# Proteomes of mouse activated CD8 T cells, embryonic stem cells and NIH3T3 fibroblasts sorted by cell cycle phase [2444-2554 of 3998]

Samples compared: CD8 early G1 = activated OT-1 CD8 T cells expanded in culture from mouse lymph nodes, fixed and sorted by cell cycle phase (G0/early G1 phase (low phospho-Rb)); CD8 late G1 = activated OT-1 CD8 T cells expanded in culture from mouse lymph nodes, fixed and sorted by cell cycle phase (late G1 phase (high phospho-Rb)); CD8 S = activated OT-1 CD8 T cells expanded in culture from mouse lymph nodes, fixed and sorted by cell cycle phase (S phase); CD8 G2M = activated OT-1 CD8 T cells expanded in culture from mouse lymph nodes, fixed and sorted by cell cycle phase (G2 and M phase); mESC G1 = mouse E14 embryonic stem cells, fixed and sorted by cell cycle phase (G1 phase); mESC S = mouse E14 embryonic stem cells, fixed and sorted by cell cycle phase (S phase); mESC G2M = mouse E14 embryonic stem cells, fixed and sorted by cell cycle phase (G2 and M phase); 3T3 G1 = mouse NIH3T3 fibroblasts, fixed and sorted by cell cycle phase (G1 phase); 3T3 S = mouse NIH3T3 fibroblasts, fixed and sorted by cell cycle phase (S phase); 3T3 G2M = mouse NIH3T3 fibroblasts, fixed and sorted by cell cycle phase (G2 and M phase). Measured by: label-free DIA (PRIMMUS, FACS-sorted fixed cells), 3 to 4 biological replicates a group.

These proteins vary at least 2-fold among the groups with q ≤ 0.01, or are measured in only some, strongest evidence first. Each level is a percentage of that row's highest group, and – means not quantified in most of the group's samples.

| Gene name | Description | CD8 early G1 | CD8 late G1 | CD8 S | CD8 G2M | mESC G1 | mESC S | mESC G2M | 3T3 G1 | 3T3 S | 3T3 G2M |
| --- | --- | --- | --- | --- | --- | --- | --- | --- | --- | --- | --- |
| Dnph1 | 5-hydroxymethyl-dUMP N-hydrolase | 78 | 80 | 64 | 61 | 49 | 44 | 47 | 100 | 92 | 98 |
| Man1a2 | Mannosyl-oligosaccharide 1,2-alpha-mannosidase IB | 64 | 61 | 56 | 56 | 38 | 31 | 34 | 100 | 90 | 87 |
| Traf3ip1 | TRAF3-interacting protein 1 | – | 18 | – | – | 89 | 89 | 100 | 88 | 47 | 57 |
| Q6PIU9 | Uncharacterized protein FLJ45252 homolog | 100 | 91 | 90 | 92 | 48 | 43 | 37 | 72 | 84 | 69 |
| Krit1 | Krev interaction trapped protein 1 | 100 | 86 | 81 | 80 | – | 38 | 48 | 59 | 52 | 55 |
| Slfn5 | Schlafen family member 5 | 100 | 33 | 27 | 35 | – | – | – | – | – | – |
| Pds5a | Sister chromatid cohesion protein PDS5 homolog A | 94 | 99 | 99 | 100 | 72 | 74 | 73 | 41 | 42 | 45 |
| Tmed2 | Transmembrane emp24 domain-containing protein 2 | 78 | 77 | 75 | 71 | 32 | 39 | 54 | 100 | 97 | 96 |
| Kras | GTPase KRas | 94 | 99 | 97 | 100 | 47 | 45 | 56 | 78 | 86 | 81 |
| Gstcd | Glutathione S-transferase C-terminal domain-containing protein | 59 | 65 | 61 | 58 | 46 | 55 | 58 | 100 | 99 | 99 |
| Midn | Midnolin | 100 | 97 | 99 | 100 | 56 | 89 | 61 | 46 | 44 | 42 |
| Lama2 | Laminin subunit alpha-2 | 100 | 83 | 93 | 78 | 29 | 22 | 48 | 23 | 39 | 34 |
| Ccdc12 | Coiled-coil domain-containing protein 12 | 89 | 72 | 100 | 90 | 66 | 59 | 56 | 37 | 40 | 39 |
| Thumpd2 | U6 snRNA (guanine-N(2))-methyltransferase THUMPD2 | 36 | 22 | 36 | 33 | 49 | – | 100 | 81 | 76 | – |
| Tfb1m | Dimethyladenosine transferase 1, mitochondrial | 54 | 56 | 55 | 54 | 86 | 81 | 100 | 38 | 39 | 39 |
| Slc6a6 | Sodium- and chloride-dependent taurine transporter | 29 | 30 | 28 | 31 | 50 | 49 | 41 | 100 | 79 | 83 |
| Znhit6 | Box C/D snoRNA protein 1 | 48 | 54 | 56 | 59 | 89 | 97 | 100 | 50 | 49 | 48 |
| Adam19 | Disintegrin and metalloproteinase domain-containing protein 19 | 100 | 92 | 86 | 88 | – | 21 | 18 | – | – | – |
| Glcci1 | Glucocorticoid-induced transcript 1 protein | 53 | – | 31 | – | – | – | 44 | 88 | 91 | 100 |
| Commd1 | COMM domain-containing protein 1 | 63 | 67 | 65 | 67 | 43 | 54 | 40 | 78 | 100 | 94 |
| Ahcyl2 | Putative adenosylhomocysteinase 3 | 95 | 86 | 78 | 75 | 41 | 42 | 40 | 100 | 90 | 96 |
| Nat2 | Arylamine N-acetyltransferase 2 | 95 | 83 | 85 | 77 | – | – | 30 | 99 | 82 | 100 |
| Ttc7a | Tetratricopeptide repeat protein 7A | 93 | 97 | 100 | 98 | – | – | – | 32 | – | – |
| Trim41 | E3 ubiquitin-protein ligase TRIM41 | 30 | 26 | 34 | 47 | 76 | 94 | 100 | 50 | 57 | 62 |
| Lnpk | Endoplasmic reticulum junction formation protein lunapark | 53 | 61 | 63 | 60 | 55 | 51 | 42 | 87 | 100 | 96 |
| Wdr18 | WD repeat-containing protein 18 | 40 | 40 | 40 | 39 | 88 | 91 | 100 | 36 | 35 | 38 |
| Znf462 | Zinc finger protein 462 | – | – | 76 | 100 | 68 | 69 | 68 | 24 | 23 | 22 |
| Exosc8 | Exosome complex component RRP43 | 97 | 100 | 99 | 98 | 59 | 60 | 57 | 43 | 46 | 46 |
| Sesn2 | Sestrin-2 | 54 | 38 | 38 | 43 | 89 | 100 | 72 | – | 34 | 57 |
| Slc25a10 | Mitochondrial dicarboxylate carrier | 50 | 55 | 58 | 60 | 38 | 38 | 38 | 100 | 85 | 92 |
| Lman2l | VIP36-like protein | 51 | 52 | 48 | 49 | 45 | 52 | 56 | 98 | 95 | 100 |
| Tomm22 | Mitochondrial import receptor subunit TOM22 homolog | 46 | 49 | 51 | 54 | 83 | 100 | 95 | 70 | 77 | 72 |
| Sf3b6 | Splicing factor 3B subunit 6 | 99 | 100 | 98 | 93 | 54 | 57 | 57 | 43 | 43 | 41 |
| Sdhb | Succinate dehydrogenase [ubiquinone] iron-sulfur subunit, mitochondrial | 100 | 88 | 87 | 91 | 52 | 46 | 56 | 64 | 49 | 54 |
| Abcb1b | ATP-dependent translocase ABCB1 | 100 | 88 | 83 | 85 | 30 | 31 | 33 | 57 | 49 | 56 |
| Pakap | PALM2-AKAP2 fusion protein | – | – | 55 | 27 | 32 | 38 | 35 | 100 | 98 | 91 |
| Plbd2 | Putative phospholipase B-like 2 | 19 | – | 22 | – | 42 | 46 | 53 | 98 | 100 | 84 |
| Lrch1 | Leucine-rich repeat and calponin homology domain-containing protein 1 | 100 | 94 | 94 | 94 | – | 49 | 40 | 72 | 74 | 76 |
| Ctr9 | RNA polymerase-associated protein CTR9 homolog | 79 | 82 | 83 | 84 | 98 | 100 | 100 | 50 | 49 | 49 |
| Mcam | Cell surface glycoprotein MUC18 | – | – | – | – | 100 | 96 | 85 | 32 | 36 | 34 |
| Apbb1ip | Amyloid beta A4 precursor protein-binding family B member 1-interacting protein | 94 | 100 | 97 | 98 | – | – | – | 52 | 59 | 63 |
| Qsox2 | Sulfhydryl oxidase 2 | 47 | 43 | 46 | 54 | 50 | 45 | 41 | 96 | 100 | 88 |
| Q9CWU4 | UPF0690 protein C1orf52 homolog | 34 | 38 | 35 | 34 | 100 | 94 | 78 | 61 | 81 | 71 |
| Exosc9 | Exosome complex component RRP45 | 97 | 99 | 100 | 94 | 66 | 76 | 64 | 40 | 44 | 38 |
| Wdr89 | WD repeat-containing protein 89 | 97 | 99 | 100 | 96 | 87 | 84 | 79 | 45 | 38 | 40 |
| Cryzl1 | Quinone oxidoreductase-like protein 1 | 48 | 44 | 40 | 43 | 45 | 41 | 42 | 90 | 83 | 100 |
| Traf6 | TNF receptor-associated factor 6 | 99 | 93 | 98 | 100 | 33 | 34 | 35 | – | – | – |
| Pptc7 | Protein phosphatase PTC7 homolog | 61 | 44 | 55 | 56 | 38 | 45 | 42 | 100 | 94 | 89 |
| Kif7 | Kinesin-like protein KIF7 | 34 | 35 | 36 | 38 | 84 | 100 | 80 | 51 | 67 | 62 |
| Srpk1 | SRSF protein kinase 1 | 72 | 71 | 82 | 80 | 94 | 95 | 100 | 41 | 46 | 43 |
| Cenpk | Centromere protein K | 76 | 88 | 100 | 96 | 53 | 75 | 66 | 33 | 44 | 41 |
| Cct6b | T-complex protein 1 subunit zeta-2 | 39 | 40 | 31 | 29 | 66 | 45 | 96 | 78 | 89 | 100 |
| Ipo13 | Importin-13 | 51 | 51 | 49 | 45 | 61 | 59 | 62 | 100 | 84 | 82 |
| Gnl3 | Guanine nucleotide-binding protein-like 3 | 68 | 72 | 69 | 66 | 98 | 98 | 100 | 47 | 48 | 48 |
| Ndufb7 | NADH dehydrogenase [ubiquinone] 1 beta subcomplex subunit 7 | 88 | 79 | 79 | 79 | 95 | 100 | 77 | – | 36 | 34 |
| Ddx54 | ATP-dependent RNA helicase DDX54 | 76 | 77 | 76 | 77 | 93 | 99 | 100 | 44 | 42 | 41 |
| Aggf1 | Angiogenic factor with G patch and FHA domains 1 | 76 | 91 | 90 | 85 | 96 | 100 | 90 | – | 31 | – |
| Aldh9a1 | 4-trimethylaminobutyraldehyde dehydrogenase | 100 | 95 | 92 | 90 | 91 | 79 | 87 | 55 | 51 | 50 |
| Isoc1 | Isochorismatase domain-containing protein 1 | 94 | 98 | 100 | 97 | 43 | 45 | 48 | 44 | 28 | 30 |
| Eif3k | Eukaryotic translation initiation factor 3 subunit K | 96 | 100 | 99 | 84 | 58 | 69 | 83 | 36 | 37 | 31 |
| R3hdm4 | R3H domain-containing protein 4 | 60 | – | 25 | 38 | 81 | 80 | 62 | 100 | 100 | 97 |
| Pou2f1 | POU domain, class 2, transcription factor 1 | 50 | 50 | 50 | 50 | 100 | 91 | 86 | 43 | 42 | 32 |
| Ogt | UDP-N-acetylglucosamine--peptide N-acetylglucosaminyltransferase 110 kDa subunit | 96 | 100 | 99 | 100 | 86 | 84 | 85 | 47 | 45 | 46 |
| Trmu | Mitochondrial tRNA-specific 2-thiouridylase 1 | 92 | 83 | 92 | 100 | 81 | 70 | 76 | 45 | 48 | 43 |
| Dennd4c | DENN domain-containing protein 4C | 71 | 66 | 62 | 62 | 43 | 40 | 41 | 100 | 88 | 89 |
| Stk38 | Serine/threonine-protein kinase 38 | 100 | 89 | 85 | 87 | 42 | 51 | 51 | 51 | 47 | 49 |
| Ndel1 | Nuclear distribution protein nudE-like 1 | 36 | 38 | 40 | 50 | – | 81 | – | 83 | 100 | 94 |
| Rtn3 | Reticulon-3 | 94 | 88 | 92 | 100 | 25 | 26 | 43 | 82 | 62 | 85 |
| Irgq | Immunity-related GTPase family Q protein | 56 | 45 | 41 | 40 | 30 | 41 | 42 | 100 | 72 | 87 |
| Cept1 | Choline/ethanolaminephosphotransferase 1 | 100 | 87 | 92 | 92 | 46 | 40 | 56 | 98 | 90 | 84 |
| Pola1 | DNA polymerase alpha catalytic subunit | 82 | 94 | 100 | 96 | 64 | 69 | 69 | 46 | 48 | 49 |
| Cpeb4 | Cytoplasmic polyadenylation element-binding protein 4 | 34 | 35 | 31 | 41 | – | 43 | 38 | 79 | 100 | 94 |
| Troap | Tastin | – | – | 44 | 61 | – | 36 | 70 | – | 52 | 100 |
| Q80X32 | UPF0461 protein C5orf24 homolog | 43 | 48 | 48 | 47 | 18 | 26 | 37 | 99 | 100 | 94 |
| Sike1 | Suppressor of IKBKE 1 | 99 | 100 | 99 | 100 | 52 | 39 | 45 | 70 | 86 | 71 |
| Sec31a | Protein transport protein Sec31A | 56 | 50 | 48 | 47 | 50 | 48 | 50 | 100 | 95 | 97 |
| H1-6 | Histone H1t | 34 | 19 | 23 | 23 | 78 | 100 | 94 | – | – | – |
| Edrf1 | Erythroid differentiation-related factor 1 | 54 | 53 | 44 | 43 | 92 | 86 | 100 | 21 | 34 | 26 |
| Cdk19 | Cyclin-dependent kinase 19 | 100 | 84 | 87 | 95 | – | – | – | 26 | 23 | 32 |
| Frmd8 | FERM domain-containing protein 8 | 88 | 94 | 99 | 100 | 44 | 56 | 46 | 58 | 59 | 61 |
| Phkb | Phosphorylase b kinase regulatory subunit beta | 39 | 37 | 39 | 43 | 58 | 48 | 68 | 100 | 83 | 96 |
| Rnaseh2b | Ribonuclease H2 subunit B | 91 | 98 | 99 | 100 | 50 | 48 | 47 | 53 | 47 | 47 |
| Rock1 | Rho-associated protein kinase 1 | 100 | 95 | 88 | 94 | 47 | 41 | 43 | 87 | 84 | 86 |
| Dock9 | Dedicator of cytokinesis protein 9 | 42 | 48 | 48 | 50 | 38 | 41 | 43 | 77 | 78 | 100 |
| Lemd2 | LEM domain-containing protein 2 | 63 | 61 | 61 | 63 | 37 | 36 | 41 | 100 | 97 | 93 |
| Nop9 | Nucleolar protein 9 | 90 | 95 | 100 | 94 | 65 | 69 | 73 | 44 | 44 | 46 |
| Tp53 | Cellular tumor antigen p53 | 49 | 25 | 16 | 25 | 65 | 76 | 100 | 22 | – | – |
| Mboat2 | Membrane-bound glycerophospholipid O-acyltransferase 2 | 34 | – | 37 | 31 | 76 | 79 | 100 | – | – | – |
| Zbtb44 | Zinc finger and BTB domain-containing protein 44 | 37 | 28 | 24 | 23 | 90 | 100 | 83 | – | – | – |
| Zdhhc5 | Palmitoyltransferase ZDHHC5 | 42 | 46 | 44 | 44 | – | 69 | 51 | 100 | 100 | 80 |
| H2bc14 | Histone H2B type 1-M | 75 | 95 | 80 | 100 | 46 | 30 | 45 | 23 | 22 | 24 |
| Sigirr | Single Ig IL-1-related receptor | 100 | 87 | 79 | 80 | 35 | 37 | 48 | – | – | – |
| Cnot11 | CCR4-NOT transcription complex subunit 11 | 60 | 61 | 64 | 67 | 90 | 76 | 100 | 45 | 45 | 50 |
| Cenpx | Centromere protein X | 32 | 32 | 44 | 40 | 92 | 90 | 100 | – | – | – |
| Mgme1 | Mitochondrial genome maintenance exonuclease 1 | – | – | – | – | 100 | 96 | 85 | 57 | 45 | 32 |
| Brwd1 | Bromodomain and WD repeat-containing protein 1 | 64 | 59 | 44 | 32 | 98 | 100 | 93 | 65 | 68 | 49 |
| Pwp1 | Periodic tryptophan protein 1 homolog | 58 | 65 | 63 | 62 | 78 | 100 | 96 | 55 | 52 | 44 |
| Chp1 | Calcineurin B homologous protein 1 | 48 | 43 | 41 | 38 | 52 | 53 | 45 | 95 | 100 | 94 |
| Aqr | RNA helicase aquarius | 89 | 97 | 96 | 100 | 91 | 90 | 90 | 46 | 43 | 46 |
| Mllt3 | Protein AF-9 | 55 | 49 | 46 | 44 | – | – | – | 95 | 100 | 88 |
| Pgrmc1 | Membrane-associated progesterone receptor component 1 | 51 | 53 | 50 | 52 | 44 | 43 | 44 | 100 | 91 | 86 |
| Gpr107 | Protein GPR107 | 40 | 63 | 48 | 44 | 82 | 95 | 88 | 100 | 84 | 94 |
| Rbbp5 | Retinoblastoma-binding protein 5 | 90 | 92 | 88 | 89 | 72 | 89 | 100 | 46 | 56 | 53 |
| Dnajc11 | DnaJ homolog subfamily C member 11 | 55 | 57 | 53 | 54 | 83 | 89 | 100 | 43 | 29 | 38 |
| Ran | GTP-binding nuclear protein Ran | 99 | 100 | 98 | 100 | 49 | 54 | 56 | 48 | 48 | 47 |
| Pafah2 | Platelet-activating factor acetylhydrolase 2, cytoplasmic | – | – | 27 | – | 59 | 71 | 63 | 100 | 85 | 90 |
| Erp44 | Endoplasmic reticulum resident protein 44 | 93 | 96 | 92 | 90 | 39 | 35 | 32 | 95 | 100 | 83 |
| Exosc2 | Exosome complex component RRP4 | 92 | 100 | 98 | 100 | 87 | 81 | 91 | 48 | 51 | 49 |
| Cox6a1 | Cytochrome c oxidase subunit 6A1, mitochondrial | 88 | 86 | 98 | 100 | – | – | 24 | – | 43 | 39 |
| Dhx8 | ATP-dependent RNA helicase DHX8 | 60 | 60 | 62 | 63 | 89 | 100 | 100 | 43 | 45 | 45 |
| Wrap53 | Telomerase Cajal body protein 1 | 41 | 39 | 39 | 37 | 100 | 80 | 75 | 36 | 34 | 36 |